## Proteome time course of Morus alba cell suspension cultures elicited with methyl-beta-cyclodextrin and methyl jasmonate

White mulberry (Morus alba) cell suspension cultures were elicited with methyl-beta-cyclodextrin plus methyl jasmonate and compared with untreated cultures at 24 and 72 hours. Methyl jasmonate triggers jasmonate-dependent defence signalling, which switches on secondary metabolism. The cyclodextrin binds hydrophobic products such as stilbenes, which can draw them out of the cells. Mulberry makes stilbenes such as resveratrol and oxyresveratrol through the phenylpropanoid pathway, with stilbene synthase as the committed step.

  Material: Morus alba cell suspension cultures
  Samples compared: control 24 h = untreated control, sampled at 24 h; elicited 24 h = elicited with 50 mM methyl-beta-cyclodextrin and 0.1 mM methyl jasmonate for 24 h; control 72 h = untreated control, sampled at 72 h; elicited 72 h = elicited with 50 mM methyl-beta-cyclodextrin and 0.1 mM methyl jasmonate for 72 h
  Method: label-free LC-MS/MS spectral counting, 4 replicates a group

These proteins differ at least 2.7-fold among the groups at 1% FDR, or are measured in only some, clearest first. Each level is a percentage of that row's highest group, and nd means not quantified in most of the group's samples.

  L484_012247, Putative NAD(P)H-dependent oxidoreductase 1 [W9RMY9] [control 24 h = 12, elicited 24 h = 31, control 72 h = nd, elicited 72 h = 100]
  L484_004857, GBF-interacting protein 1 N-terminal domain-containing protein [W9QMQ8] [control 24 h = 27, elicited 24 h = 14, control 72 h = 100, elicited 72 h = 19]
  L484_012737, Phospho-2-dehydro-3-deoxyheptonate aldolase [W9RWI1] [control 24 h = 27, elicited 24 h = 55, control 72 h = 13, elicited 72 h = 100]
  CHS4, Chalcone synthase 4 [A0A1B2LQS3] [control 24 h = nd, elicited 24 h = 19, control 72 h = nd, elicited 72 h = 100]
  F3H, Naringenin,2-oxoglutarate 3-dioxygenase [A0A1D8KVT4] [control 24 h = 16, elicited 24 h = 38, control 72 h = nd, elicited 72 h = 100]
  STS10, Stilbene synthase 10 [A0A1B2LQT6] [control 24 h = 33, elicited 24 h = 55, control 72 h = 32, elicited 72 h = 100]
  PAL, Phenylalanine ammonia-lyase [A0A068CAA9] [control 24 h = nd, elicited 24 h = 23, control 72 h = nd, elicited 72 h = 100]
  THI1, Thiamine thiazole synthase, chloroplastic [W9S2E9] [control 24 h = 55, elicited 24 h = 45, control 72 h = 100, elicited 72 h = 26]
  L484_021568, DUF4057 domain-containing protein [W9S3B2] [control 24 h = 70, elicited 24 h = 41, control 72 h = 100, elicited 72 h = 28]
  L484_007670, glutaminase [W9RH61] [control 24 h = 63, elicited 24 h = 25, control 72 h = 100, elicited 72 h = 61]
  L484_016969, uracil phosphoribosyltransferase [W9QG49] [control 24 h = 83, elicited 24 h = 73, control 72 h = 100, elicited 72 h = 29]

Entry and core enzymes of the phenylpropanoid and flavonoid routes peak in elicited cultures at 72 h: phenylalanine ammonia-lyase, chalcone synthase 4, stilbene synthase 10 and flavanone 3-hydroxylase. Phospho-2-dehydro-3-deoxyheptonate aldolase, the first enzyme of the shikimate pathway that supplies phenylalanine, also peaks there. Phenylalanine ammonia-lyase and chalcone synthase 4 were not detected in either control group.